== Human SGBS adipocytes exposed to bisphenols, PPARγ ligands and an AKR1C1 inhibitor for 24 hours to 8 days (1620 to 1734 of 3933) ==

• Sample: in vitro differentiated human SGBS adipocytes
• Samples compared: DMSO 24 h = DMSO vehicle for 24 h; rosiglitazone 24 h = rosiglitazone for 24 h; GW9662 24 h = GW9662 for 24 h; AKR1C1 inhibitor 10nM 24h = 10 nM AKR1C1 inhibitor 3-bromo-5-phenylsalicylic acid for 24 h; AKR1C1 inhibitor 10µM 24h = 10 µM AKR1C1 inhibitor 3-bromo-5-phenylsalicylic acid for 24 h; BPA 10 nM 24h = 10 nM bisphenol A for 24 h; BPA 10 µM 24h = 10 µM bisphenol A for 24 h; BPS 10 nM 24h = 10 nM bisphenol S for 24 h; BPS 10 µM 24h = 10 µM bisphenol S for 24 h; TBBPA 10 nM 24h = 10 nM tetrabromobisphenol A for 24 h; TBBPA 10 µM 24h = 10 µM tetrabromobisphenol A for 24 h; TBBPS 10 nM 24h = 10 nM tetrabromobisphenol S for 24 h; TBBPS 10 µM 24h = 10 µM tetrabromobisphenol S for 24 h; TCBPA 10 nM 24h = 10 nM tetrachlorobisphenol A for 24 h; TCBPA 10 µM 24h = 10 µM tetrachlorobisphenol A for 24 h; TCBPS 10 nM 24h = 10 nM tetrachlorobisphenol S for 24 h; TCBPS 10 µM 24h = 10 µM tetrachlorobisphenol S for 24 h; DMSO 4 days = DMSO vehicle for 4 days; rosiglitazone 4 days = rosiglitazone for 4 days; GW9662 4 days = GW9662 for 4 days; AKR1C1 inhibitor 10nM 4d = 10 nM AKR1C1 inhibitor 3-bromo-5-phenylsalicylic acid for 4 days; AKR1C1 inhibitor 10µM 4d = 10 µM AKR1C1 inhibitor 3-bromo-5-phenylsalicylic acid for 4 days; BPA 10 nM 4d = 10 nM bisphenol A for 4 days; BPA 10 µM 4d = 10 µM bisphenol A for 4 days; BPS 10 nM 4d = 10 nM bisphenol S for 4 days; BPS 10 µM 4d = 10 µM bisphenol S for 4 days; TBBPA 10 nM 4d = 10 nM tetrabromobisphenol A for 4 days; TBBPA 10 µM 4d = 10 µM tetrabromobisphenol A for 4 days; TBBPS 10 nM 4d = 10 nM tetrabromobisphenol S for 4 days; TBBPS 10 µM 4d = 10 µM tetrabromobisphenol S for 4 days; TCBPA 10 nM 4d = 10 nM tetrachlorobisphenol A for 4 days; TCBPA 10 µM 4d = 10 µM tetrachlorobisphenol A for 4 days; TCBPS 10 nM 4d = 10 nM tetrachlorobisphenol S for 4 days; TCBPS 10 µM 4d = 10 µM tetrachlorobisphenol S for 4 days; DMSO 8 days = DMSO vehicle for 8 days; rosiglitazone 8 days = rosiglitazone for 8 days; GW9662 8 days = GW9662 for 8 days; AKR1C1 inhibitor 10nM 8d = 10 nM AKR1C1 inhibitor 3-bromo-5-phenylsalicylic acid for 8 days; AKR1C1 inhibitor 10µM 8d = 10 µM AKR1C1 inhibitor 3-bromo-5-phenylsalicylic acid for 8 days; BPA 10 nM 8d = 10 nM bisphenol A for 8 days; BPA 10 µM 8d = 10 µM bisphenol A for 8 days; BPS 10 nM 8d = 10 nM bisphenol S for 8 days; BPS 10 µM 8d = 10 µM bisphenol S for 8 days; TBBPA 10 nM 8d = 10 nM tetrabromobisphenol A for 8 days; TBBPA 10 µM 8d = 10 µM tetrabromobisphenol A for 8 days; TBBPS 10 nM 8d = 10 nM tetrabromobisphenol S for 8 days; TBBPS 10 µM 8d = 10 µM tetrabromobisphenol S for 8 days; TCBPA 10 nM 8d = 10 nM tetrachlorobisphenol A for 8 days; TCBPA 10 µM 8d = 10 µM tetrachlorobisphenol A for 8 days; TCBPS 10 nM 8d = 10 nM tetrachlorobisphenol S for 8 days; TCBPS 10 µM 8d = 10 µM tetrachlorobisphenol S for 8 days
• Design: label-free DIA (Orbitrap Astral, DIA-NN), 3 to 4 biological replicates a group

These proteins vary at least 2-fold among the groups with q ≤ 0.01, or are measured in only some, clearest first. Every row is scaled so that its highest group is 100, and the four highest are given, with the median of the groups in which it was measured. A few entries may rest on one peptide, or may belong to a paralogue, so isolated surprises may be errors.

• DDX39B – Spliceosome RNA helicase DDX39B [Q13838]: AKR1C1 inhibitor 10nM 24h (100), AKR1C1 inhibitor 10µM 24h (98), DMSO 24 h (90), rosiglitazone 24 h (81), median of 51 (52)
• TBC1D10A – TBC1 domain family member 10A [Q9BXI6]: TCBPA 10 nM 4d (100), TBBPS 10 nM 4d (97), BPA 10 µM 4d (95), TBBPA 10 nM 4d (95), median of 51 (77)
• HDGFL2 – Hepatoma-derived growth factor-related protein 2 [Q7Z4V5]: DMSO 8 days (100), GW9662 24 h (95), DMSO 24 h (94), DMSO 4 days (94), median of 51 (78)
• GDPGP1 – GDP-D-glucose phosphorylase 1 [Q6ZNW5]: TCBPS 10 nM 8d (100), TCBPA 10 nM 8d (100), TBBPS 10 nM 8d (97), TBBPA 10 nM 8d (96), median of 51 (77)
• ENGASE – Cytosolic endo-beta-N-acetylglucosaminidase [Q8NFI3]: GW9662 8 days (100), rosiglitazone 8 days (100), TCBPA 10 nM 4d (100), DMSO 4 days (99), median of 51 (84)
• FBXW5 – F-box/WD repeat-containing protein 5 [Q969U6]: TCBPS 10 µM 4d (100), AKR1C1 inhibitor 10µM 24h (89), TBBPS 10 µM 4d (88), BPS 10 µM 4d (88), median of 51 (75)
• PTK7 – Inactive tyrosine-protein kinase 7 [Q13308]: BPA 10 nM 8d (100), BPS 10 nM 8d (97), BPA 10 nM 4d (92), TCBPS 10 nM 8d (90), median of 51 (74)
• LPCAT1 – Lysophosphatidylcholine acyltransferase 1 [Q8NF37]: BPS 10 nM 8d (100), TBBPA 10 µM 8d (89), TBBPS 10 nM 8d (84), BPA 10 nM 8d (84), median of 51 (71)
• MYDGF – Myeloid-derived growth factor [Q969H8]: TBBPS 10 nM 24h (100), BPS 10 µM 24h (97), TCBPS 10 µM 24h (96), BPA 10 nM 24h (95), median of 51 (83)
• NAPRT – Nicotinate phosphoribosyltransferase [Q6XQN6]: rosiglitazone 8 days (100), rosiglitazone 4 days (89), TCBPS 10 µM 8d (86), TBBPS 10 µM 8d (83), median of 51 (62)
• NAP1L4 – Nucleosome assembly protein 1-like 4 [Q99733]: TBBPS 10 µM 4d (100), BPS 10 µM 4d (96), TBBPS 10 µM 8d (93), TBBPA 10 nM 4d (91), median of 51 (74)
• ANXA5 – Annexin A5 [P08758]: TBBPA 10 µM 8d (100), TBBPS 10 nM 8d (75), TCBPA 10 nM 8d (74), DMSO 8 days (74), median of 51 (58)
• MYO9B – Unconventional myosin-IXb [Q13459]: TBBPA 10 µM 8d (100), TCBPA 10 µM 8d (91), TCBPA 10 µM 4d (81), TBBPA 10 µM 4d (76), median of 51 (60)
• CDH2 – Cadherin-2 [P19022]: TBBPA 10 µM 8d (100), TCBPA 10 µM 8d (91), TCBPA 10 µM 4d (89), BPA 10 nM 8d (88), median of 51 (72)
• PWP2 – Periodic tryptophan protein 2 homolog [Q15269]: AKR1C1 inhibitor 10µM 24h (100), AKR1C1 inhibitor 10nM 24h (90), TBBPS 10 nM 24h (62), BPS 10 nM 24h (60), median of 51 (41)
• FNDC3A – Fibronectin type-III domain-containing protein 3A [Q9Y2H6]: TBBPA 10 µM 8d (100), rosiglitazone 24 h (91), DMSO 24 h (83), TCBPA 10 µM 8d (80), median of 51 (61)
• COA5 – Cytochrome c oxidase assembly factor 5 [Q86WW8]: TCBPA 10 µM 24h (100), rosiglitazone 4 days (99), TCBPS 10 µM 8d (97), TCBPS 10 nM 24h (97), median of 51 (77)
• SHROOM1 – Protein Shroom1 [Q2M3G4]: TBBPS 10 nM 8d (100), DMSO 8 days (99), TBBPA 10 nM 8d (99), TCBPS 10 nM 4d (94), median of 51 (70)
• SELPLG – P-selectin glycoprotein ligand 1 [Q14242]: DMSO 24 h (100), rosiglitazone 4 days (76), BPA 10 nM 24h (75), rosiglitazone 24 h (74), median of 51 (42)
• MVP – Major vault protein [Q14764]: TBBPA 10 µM 8d (100), BPA 10 nM 8d (81), DMSO 8 days (74), BPA 10 µM 8d (73), median of 51 (63)
• TNKS1BP1 – 182 kDa tankyrase-1-binding protein [Q9C0C2]: AKR1C1 inhibitor 10nM 8d (100), BPA 10 µM 4d (98), AKR1C1 inhibitor 10nM 4d (97), BPA 10 nM 4d (97), median of 51 (86)
• GSDMD – Gasdermin-D [P57764]: rosiglitazone 8 days (100), TBBPS 10 µM 8d (81), rosiglitazone 24 h (80), TBBPS 10 µM 24h (73), median of 51 (57)
• VAC14 – Protein VAC14 homolog [Q08AM6]: TBBPA 10 µM 8d (100), TCBPA 10 µM 8d (91), TBBPA 10 µM 4d (73), TCBPA 10 µM 4d (73), median of 51 (62)
• AKR1C2 – Aldo-keto reductase family 1 member C2 [P52895]: BPS 10 µM 8d (100), DMSO 8 days (82), TCBPS 10 µM 8d (77), DMSO 24 h (77), median of 51 (55)
• ACAA2 – 3-ketoacyl-CoA thiolase, mitochondrial [P42765]: rosiglitazone 8 days (100), TBBPS 10 µM 8d (72), TCBPS 10 µM 8d (71), TBBPA 10 µM 8d (71), median of 51 (54)
• CEBPZ – CCAAT/enhancer-binding protein zeta [Q03701]: AKR1C1 inhibitor 10nM 24h (100), AKR1C1 inhibitor 10µM 24h (98), rosiglitazone 24 h (78), TBBPS 10 nM 24h (76), median of 51 (53)
• METAP1 – Methionine aminopeptidase 1 [P53582]: rosiglitazone 24 h (100), DMSO 24 h (97), GW9662 24 h (88), BPA 10 µM 24h (87), median of 51 (69)
• TMED5 – Transmembrane emp24 domain-containing protein 5 [Q9Y3A6]: TBBPA 10 µM 8d (100), TCBPA 10 µM 8d (84), TCBPA 10 µM 4d (79), TBBPS 10 µM 8d (77), median of 51 (62)
• HACD2 – Very-long-chain (3R)-3-hydroxyacyl-CoA dehydratase 2 [Q6Y1H2]: rosiglitazone 8 days (100), rosiglitazone 24 h (88), GW9662 24 h (82), DMSO 24 h (80), median of 51 (65)
• UTP25 – U3 small nucleolar RNA-associated protein 25 homolog [Q68CQ4]: rosiglitazone 24 h (100), TBBPS 10 µM 24h (88), DMSO 24 h (86), TBBPA 10 µM 8d (85), median of 51 (56)
• ACBD5 – Acyl-CoA-binding domain-containing protein 5 [Q5T8D3]: rosiglitazone 8 days (100), TBBPS 10 µM 8d (94), rosiglitazone 4 days (89), TBBPS 10 µM 4d (80), median of 51 (61)
• XYLT1 – Xylosyltransferase 1 [Q86Y38]: TCBPA 10 µM 8d (100), TBBPA 10 µM 4d (59), TBBPA 10 µM 8d (59), TCBPA 10 nM 24h (57), median of 51 (37)
• ENTPD5 – Nucleoside diphosphate phosphatase ENTPD5 [O75356]: TBBPS 10 µM 8d (100), TCBPS 10 µM 8d (95), rosiglitazone 8 days (85), TBBPS 10 µM 4d (80), median of 51 (58)
• TMEM214 – Transmembrane protein 214 [Q6NUQ4]: TBBPA 10 µM 8d (100), TBBPA 10 µM 24h (76), TBBPA 10 µM 4d (72), DMSO 24 h (69), median of 51 (60)
• POLR1A – DNA-directed RNA polymerase I subunit RPA1 [O95602]: rosiglitazone 24 h (100), TBBPS 10 µM 24h (95), TCBPA 10 µM 24h (90), TCBPS 10 µM 24h (87), median of 51 (70)
• HMGB1 – High mobility group protein B1 [P09429]: rosiglitazone 24 h (100), GW9662 24 h (95), DMSO 24 h (90), DMSO 8 days (89), median of 51 (65)
• DMXL2 – DmX-like protein 2 [Q8TDJ6]: TBBPS 10 µM 4d (100), TBBPS 10 nM 8d (98), TBBPA 10 nM 8d (97), TBBPA 10 nM 4d (95), median of 51 (87)
• NOC4L – Nucleolar complex protein 4 homolog [Q9BVI4]: AKR1C1 inhibitor 10µM 24h (100), AKR1C1 inhibitor 10nM 24h (90), TBBPS 10 µM 24h (59), BPS 10 µM 24h (59), median of 51 (42)
• TMEM254 – Transmembrane protein 254 [Q8TBM7]: TBBPA 10 µM 8d (100), TCBPA 10 µM 8d (89), TCBPA 10 µM 4d (70), AKR1C1 inhibitor 10nM 8d (60), median of 51 (40)
• MRPS18B – Small ribosomal subunit protein mS40 [Q9Y676]: rosiglitazone 8 days (100), DMSO 24 h (95), rosiglitazone 24 h (90), GW9662 24 h (88), median of 51 (72)
• ELAPOR2 – Endosome/lysosome-associated apoptosis and autophagy regulator family member 2 [A8MWY0]: BPA 10 µM 8d (100), BPA 10 µM 4d (91), BPS 10 nM 8d (86), DMSO 8 days (85), median of 51 (76)
• AARSD1 – Alanyl-tRNA editing protein Aarsd1 [Q9BTE6]: rosiglitazone 24 h (100), DMSO 24 h (98), GW9662 24 h (88), TCBPS 10 nM 24h (81), median of 51 (62)
• VWA5A – von Willebrand factor A domain-containing protein 5A [O00534]: TCBPS 10 nM 8d (100), TBBPA 10 nM 8d (99), BPS 10 nM 8d (97), TBBPS 10 nM 8d (97), median of 51 (71)
• SAMD9 – Sterile alpha motif domain-containing protein 9 [Q5K651]: BPS 10 nM 8d (100), TBBPA 10 µM 8d (99), BPA 10 nM 8d (97), TCBPS 10 nM 8d (93), median of 51 (70)
• CEP41 – Centrosomal protein of 41 kDa [Q9BYV8]: TBBPA 10 µM 8d (100), TCBPA 10 µM 8d (83), TBBPA 10 µM 4d (68), TCBPA 10 µM 4d (66), median of 51 (52)
• ATF6 – Cyclic AMP-dependent transcription factor ATF-6 alpha [P18850]: TBBPA 10 µM 8d (100), TCBPA 10 µM 4d (64), TCBPA 10 µM 8d (62), DMSO 24 h (54), median of 51 (36)
• UBR3 – E3 ubiquitin-protein ligase UBR3 [Q6ZT12]: TBBPS 10 µM 4d (100), rosiglitazone 8 days (99), rosiglitazone 4 days (96), rosiglitazone 24 h (95), median of 51 (86)
• MVK – Mevalonate kinase [Q03426]: TCBPS 10 µM 8d (100), BPS 10 µM 8d (97), TBBPS 10 µM 8d (96), rosiglitazone 8 days (92), median of 51 (83)
• STC2 – Stanniocalcin-2 [O76061]: TBBPA 10 µM 8d (100), TBBPA 10 µM 4d (32), TBBPS 10 nM 8d (31), TCBPA 10 nM 24h (31), median of 46 (20)
• RPL36AL – Ribosomal protein eL42-like [Q969Q0]: rosiglitazone 4 days (100), rosiglitazone 8 days (100), TBBPS 10 µM 8d (100), TBBPS 10 µM 4d (98), median of 51 (84)
• EPM2AIP1 – EPM2A-interacting protein 1 [Q7L775]: rosiglitazone 8 days (100), GW9662 24 h (96), GW9662 8 days (89), TBBPS 10 µM 8d (88), median of 51 (81)
• BOP1 – Ribosome biogenesis protein BOP1 [Q14137]: AKR1C1 inhibitor 10nM 24h (100), AKR1C1 inhibitor 10µM 24h (100), DMSO 24 h (50), TBBPS 10 µM 24h (46), median of 51 (34)
• PKM – Pyruvate kinase PKM [P14618]: DMSO 8 days (100), TCBPS 10 nM 8d (96), TCBPA 10 nM 8d (94), BPA 10 nM 8d (94), median of 51 (62)
• GSTM2 – Glutathione S-transferase Mu 2 [P28161]: TBBPS 10 µM 8d (100), rosiglitazone 8 days (86), TCBPS 10 µM 8d (81), TCBPA 10 nM 4d (81), median of 51 (65)
• NQO2 – Ribosyldihydronicotinamide dehydrogenase [quinone] [P16083]: rosiglitazone 8 days (100), rosiglitazone 4 days (76), TBBPS 10 µM 8d (75), TCBPS 10 µM 8d (75), median of 51 (58)
• PISD – Phosphatidylserine decarboxylase proenzyme, mitochondrial [Q9UG56]: TCBPS 10 µM 8d (100), rosiglitazone 8 days (96), TBBPS 10 µM 8d (95), TCBPS 10 µM 4d (93), median of 51 (81)
• RHBDD1 – Rhomboid-related protein 4 [Q8TEB9]: TCBPA 10 µM 8d (100), TBBPA 10 µM 8d (95), TCBPA 10 µM 4d (89), TBBPA 10 µM 4d (86), median of 51 (70)
• RBFA – Putative ribosome-binding factor A, mitochondrial [Q8N0V3]: AKR1C1 inhibitor 10µM 8d (100), BPS 10 µM 8d (99), TCBPA 10 nM 8d (98), AKR1C1 inhibitor 10nM 8d (97), median of 51 (75)
• SPRY4 – Protein sprouty homolog 4 [Q9C004]: TCBPA 10 nM 24h (100), TBBPA 10 µM 24h (92), TBBPS 10 nM 24h (90), rosiglitazone 24 h (90), median of 51 (70)
• USP10 – Ubiquitin carboxyl-terminal hydrolase 10 [Q14694]: BPS 10 µM 24h (100), TBBPS 10 µM 24h (98), TBBPS 10 µM 4d (98), TCBPS 10 µM 24h (97), median of 51 (84)
• PRKAB2 – 5'-AMP-activated protein kinase subunit beta-2 [O43741]: DMSO 8 days (100), TBBPA 10 nM 8d (92), TCBPS 10 nM 8d (91), TBBPS 10 nM 8d (90), median of 51 (67)
• SDCBP – Syntenin-1 [O00560]: TBBPA 10 µM 8d (100), BPS 10 µM 24h (87), TCBPA 10 µM 8d (85), TBBPS 10 µM 8d (83), median of 51 (71)
• RNF10 – E3 ubiquitin-protein ligase RNF10 [Q8N5U6]: rosiglitazone 24 h (100), BPS 10 µM 24h (91), TCBPS 10 nM 24h (84), TCBPS 10 µM 24h (82), median of 51 (56)
• CYB5B – Cytochrome b5 type B [O43169]: TBBPA 10 µM 8d (100), DMSO 4 days (75), rosiglitazone 24 h (64), GW9662 24 h (63), median of 51 (38)
• ATXN2 – Ataxin-2 [Q99700]: rosiglitazone 8 days (100), rosiglitazone 24 h (91), rosiglitazone 4 days (89), TBBPS 10 µM 24h (84), median of 51 (65)
• GFM1 – Elongation factor G, mitochondrial [Q96RP9]: rosiglitazone 8 days (100), rosiglitazone 4 days (90), TCBPS 10 µM 8d (83), TBBPS 10 µM 8d (81), median of 51 (70)
• ADSS1 – Adenylosuccinate synthetase isozyme 1 [Q8N142]: rosiglitazone 8 days (100), TBBPS 10 µM 24h (88), TCBPS 10 nM 24h (88), TCBPS 10 µM 8d (88), median of 51 (74)
• MBLAC2 – Acyl-coenzyme A thioesterase MBLAC2 [Q68D91]: TBBPA 10 µM 8d (100), TCBPA 10 µM 8d (66), DMSO 24 h (64), rosiglitazone 24 h (64), median of 51 (55)
• PARP14 – Protein mono-ADP-ribosyltransferase PARP14 [Q460N5]: TBBPA 10 µM 8d (100), TCBPA 10 µM 8d (85), TBBPA 10 µM 4d (70), TCBPA 10 µM 4d (64), median of 51 (46)
• SLC44A1 – Choline transporter-like protein 1 [Q8WWI5]: BPA 10 nM 8d (100), TCBPS 10 nM 8d (92), TCBPA 10 nM 8d (91), AKR1C1 inhibitor 10nM 8d (88), median of 51 (62)
• NDUFA5 – NADH dehydrogenase [ubiquinone] 1 alpha subcomplex subunit 5 [Q16718]: BPS 10 µM 4d (100), TCBPS 10 µM 4d (99), TBBPA 10 nM 4d (92), DMSO 4 days (91), median of 51 (74)
• CBR4 – 3-oxoacyl-[acyl-carrier-protein] reductase [Q8N4T8]: rosiglitazone 8 days (100), AKR1C1 inhibitor 10nM 8d (87), TCBPS 10 µM 8d (86), TBBPS 10 µM 8d (85), median of 51 (63)
• YBX3 – Y-box-binding protein 3 [P16989]: TBBPA 10 µM 24h (100), TBBPS 10 µM 24h (99), rosiglitazone 24 h (96), BPS 10 µM 24h (96), median of 51 (68)
• ISOC1 – Isochorismatase domain-containing protein 1 [Q96CN7]: rosiglitazone 8 days (100), TBBPS 10 µM 8d (93), TCBPS 10 µM 8d (88), rosiglitazone 4 days (75), median of 51 (54)
• PPP1CC – Serine/threonine-protein phosphatase PP1-gamma catalytic subunit [P36873]: rosiglitazone 8 days (100), rosiglitazone 24 h (94), rosiglitazone 4 days (89), DMSO 24 h (88), median of 51 (59)
• PIGV – GPI alpha-1,6-mannosyltransferase 2 [Q9NUD9]: BPS 10 µM 4d (100), BPS 10 µM 8d (99), TCBPS 10 µM 4d (97), AKR1C1 inhibitor 10µM 8d (95), median of 51 (74)
• TOR1B – Torsin-1B [O14657]: TCBPA 10 µM 8d (100), BPS 10 nM 8d (95), AKR1C1 inhibitor 10nM 8d (95), TCBPA 10 nM 8d (93), median of 51 (73)
• NACA – Nascent polypeptide-associated complex subunit alpha, muscle-specific form [E9PAV3]: rosiglitazone 24 h (100), DMSO 24 h (93), GW9662 24 h (84), TBBPS 10 µM 24h (84), median of 51 (64)
• RTN4 – Reticulon-4 [Q9NQC3]: TBBPA 10 µM 8d (100), TCBPA 10 µM 8d (78), TBBPS 10 µM 8d (65), BPS 10 µM 8d (65), median of 51 (55)
• NDUFS6 – NADH dehydrogenase [ubiquinone] iron-sulfur protein 6, mitochondrial [O75380]: TCBPS 10 µM 4d (100), TBBPS 10 µM 8d (85), BPS 10 µM 4d (82), TBBPS 10 µM 4d (80), median of 51 (53)
• CPT2 – Carnitine O-palmitoyltransferase 2, mitochondrial [P23786]: rosiglitazone 8 days (100), TBBPS 10 µM 8d (85), TCBPS 10 µM 8d (82), BPS 10 µM 8d (72), median of 51 (62)
• TBCA – Tubulin-specific chaperone A [O75347]: TCBPS 10 µM 4d (100), TBBPS 10 µM 4d (99), TBBPS 10 µM 24h (96), TCBPS 10 µM 24h (95), median of 51 (77)
• SLC25A42 – Mitochondrial coenzyme A transporter SLC25A42 [Q86VD7]: TBBPA 10 µM 8d (100), TBBPA 10 nM 8d (99), BPA 10 µM 8d (98), AKR1C1 inhibitor 10nM 8d (97), median of 51 (66)
• CIAO1 – Probable cytosolic iron-sulfur protein assembly protein CIAO1 [O76071]: rosiglitazone 8 days (100), rosiglitazone 24 h (83), DMSO 24 h (76), rosiglitazone 4 days (75), median of 51 (58)
• SDHA – Succinate dehydrogenase [ubiquinone] flavoprotein subunit, mitochondrial [P31040]: rosiglitazone 8 days (100), rosiglitazone 24 h (85), DMSO 24 h (83), GW9662 24 h (81), median of 51 (66)
• UBXN8 – UBX domain-containing protein 8 [O00124]: rosiglitazone 8 days (100), rosiglitazone 24 h (81), rosiglitazone 4 days (80), GW9662 24 h (79), median of 51 (52)
• SLC39A10 – Zinc transporter ZIP10 [Q9ULF5]: AKR1C1 inhibitor 10µM 8d (100), TCBPA 10 nM 8d (96), BPS 10 µM 8d (96), TCBPS 10 nM 8d (95), median of 51 (70)
• RECK – Reversion-inducing cysteine-rich protein with Kazal motifs [O95980]: AKR1C1 inhibitor 10nM 24h (100), DMSO 8 days (95), TBBPA 10 µM 8d (92), BPA 10 nM 8d (92), median of 51 (68)
• ALDH18A1 – Delta-1-pyrroline-5-carboxylate synthase [P54886]: TBBPA 10 µM 8d (100), TCBPA 10 µM 8d (88), TCBPA 10 µM 4d (85), TBBPA 10 µM 4d (84), median of 51 (64)
• ADGRE5 – Adhesion G protein-coupled receptor E5 [P48960]: TBBPA 10 µM 8d (100), TCBPS 10 nM 24h (97), BPS 10 µM 24h (97), DMSO 24 h (92), median of 51 (61)
• HCCS – Holocytochrome c-type synthase [P53701]: rosiglitazone 4 days (100), TBBPS 10 µM 24h (96), rosiglitazone 24 h (96), TBBPA 10 µM 24h (95), median of 51 (82)
• PLBD2 – Putative phospholipase B-like 2 [Q8NHP8]: TBBPA 10 µM 8d (100), TBBPA 10 µM 4d (92), BPA 10 nM 4d (91), BPA 10 nM 8d (90), median of 51 (79)
• MELTF – Melanotransferrin [P08582]: GW9662 24 h (100), TBBPA 10 µM 8d (98), DMSO 24 h (95), AKR1C1 inhibitor 10µM 24h (80), median of 51 (57)
• HYOU1 – Hypoxia up-regulated protein 1 [Q9Y4L1]: TBBPA 10 µM 8d (100), TCBPA 10 µM 8d (76), TCBPA 10 µM 4d (73), rosiglitazone 24 h (71), median of 51 (57)
• SNX17 – Sorting nexin-17 [Q15036]: TCBPS 10 µM 24h (100), DMSO 24 h (100), BPS 10 µM 24h (95), TBBPS 10 µM 24h (95), median of 51 (86)
• PIGX – GPI alpha-1,4-mannosyltransferase I, stabilizing subunit [Q8TBF5]: BPS 10 µM 8d (100), TCBPS 10 µM 8d (97), BPA 10 nM 24h (95), rosiglitazone 4 days (94), median of 51 (80)
• NAT8L – N-acetylaspartate synthetase [Q8N9F0]: TBBPS 10 nM 8d (100), TCBPA 10 nM 8d (90), TCBPS 10 nM 8d (88), GW9662 8 days (88), median of 51 (68)
• DUSP14 – Dual specificity protein phosphatase 14 [O95147]: BPA 10 nM 8d (100), BPS 10 nM 8d (96), BPA 10 µM 4d (85), TCBPA 10 nM 8d (84), median of 51 (60)
• MYO1D – Unconventional myosin-Id [O94832]: TBBPA 10 µM 8d (100), BPS 10 nM 8d (92), BPA 10 nM 8d (91), TCBPA 10 µM 8d (89), median of 51 (65)
• RPN2 – Dolichyl-diphosphooligosaccharide--protein glycosyltransferase subunit 2 [P04844]: TBBPA 10 µM 8d (100), TCBPA 10 µM 8d (73), DMSO 24 h (71), rosiglitazone 24 h (70), median of 51 (57)
• MYO18A – Unconventional myosin-XVIIIa [Q92614]: BPA 10 µM 8d (100), DMSO 8 days (95), BPA 10 nM 8d (95), TBBPS 10 nM 8d (90), median of 51 (62)
• PDP1 – [Pyruvate dehydrogenase [acetyl-transferring]]-phosphatase 1, mitochondrial [Q9P0J1]: TBBPA 10 µM 8d (100), BPS 10 nM 8d (93), TCBPA 10 µM 8d (90), TCBPS 10 nM 8d (89), median of 51 (66)
• F8A1 – 40-kDa huntingtin-associated protein [P23610]: TCBPS 10 µM 8d (100), TBBPS 10 µM 8d (97), rosiglitazone 8 days (94), AKR1C1 inhibitor 10µM 8d (89), median of 51 (74)
• COG3 – Conserved oligomeric Golgi complex subunit 3 [Q96JB2]: TBBPA 10 µM 8d (100), TCBPA 10 µM 8d (76), TBBPA 10 µM 4d (75), TCBPA 10 µM 4d (72), median of 51 (56)
• METTL13 – eEF1A lysine and N-terminal methyltransferase [Q8N6R0]: DMSO 24 h (100), rosiglitazone 24 h (98), GW9662 24 h (91), rosiglitazone 8 days (89), median of 51 (75)
• MPHOSPH10 – U3 small nucleolar ribonucleoprotein protein MPP10 [O00566]: AKR1C1 inhibitor 10nM 24h (100), AKR1C1 inhibitor 10µM 24h (94), TBBPA 10 µM 8d (58), DMSO 24 h (57), median of 51 (39)
• SLC27A1 – Long-chain fatty acid transport protein 1 [Q6PCB7]: rosiglitazone 8 days (100), TCBPS 10 µM 8d (84), rosiglitazone 4 days (82), TCBPA 10 µM 4d (80), median of 51 (65)
• CMAS – N-acylneuraminate cytidylyltransferase [Q8NFW8]: TBBPA 10 µM 8d (100), TCBPA 10 µM 8d (81), TBBPA 10 µM 4d (78), TCBPA 10 µM 4d (75), median of 51 (57)
• CCDC85B – Coiled-coil domain-containing protein 85B [Q15834]: TBBPS 10 µM 4d (100), TBBPS 10 µM 8d (92), rosiglitazone 4 days (77), TCBPS 10 µM 24h (76), median of 50 (52)
• UTP14A – U3 small nucleolar RNA-associated protein 14 homolog A [Q9BVJ6]: AKR1C1 inhibitor 10µM 24h (100), AKR1C1 inhibitor 10nM 24h (92), rosiglitazone 24 h (70), DMSO 24 h (67), median of 51 (48)
• PIK3CA – Phosphatidylinositol 4,5-bisphosphate 3-kinase catalytic subunit alpha isoform [P42336]: rosiglitazone 8 days (100), rosiglitazone 4 days (95), TBBPA 10 µM 24h (90), TBBPS 10 µM 4d (87), median of 51 (67)
• CD82 – CD82 antigen [P27701]: BPA 10 nM 8d (100), BPA 10 µM 8d (95), TBBPA 10 µM 8d (95), DMSO 8 days (93), median of 51 (65)
• CMTM3 – CKLF-like MARVEL transmembrane domain-containing protein 3 [Q96MX0]: TBBPA 10 µM 8d (100), TCBPA 10 µM 8d (65), AKR1C1 inhibitor 10nM 8d (60), TCBPA 10 µM 4d (57), median of 51 (41)
• NHSL3 – NHS-like protein 3 [Q9P206]: BPA 10 µM 8d (100), TCBPA 10 nM 8d (100), BPA 10 nM 8d (98), TBBPS 10 nM 8d (97), median of 51 (67)
• DNTTIP2 – Deoxynucleotidyltransferase terminal-interacting protein 2 [Q5QJE6]: AKR1C1 inhibitor 10µM 24h (100), AKR1C1 inhibitor 10nM 24h (91), DMSO 24 h (50), BPS 10 nM 24h (48), median of 51 (32)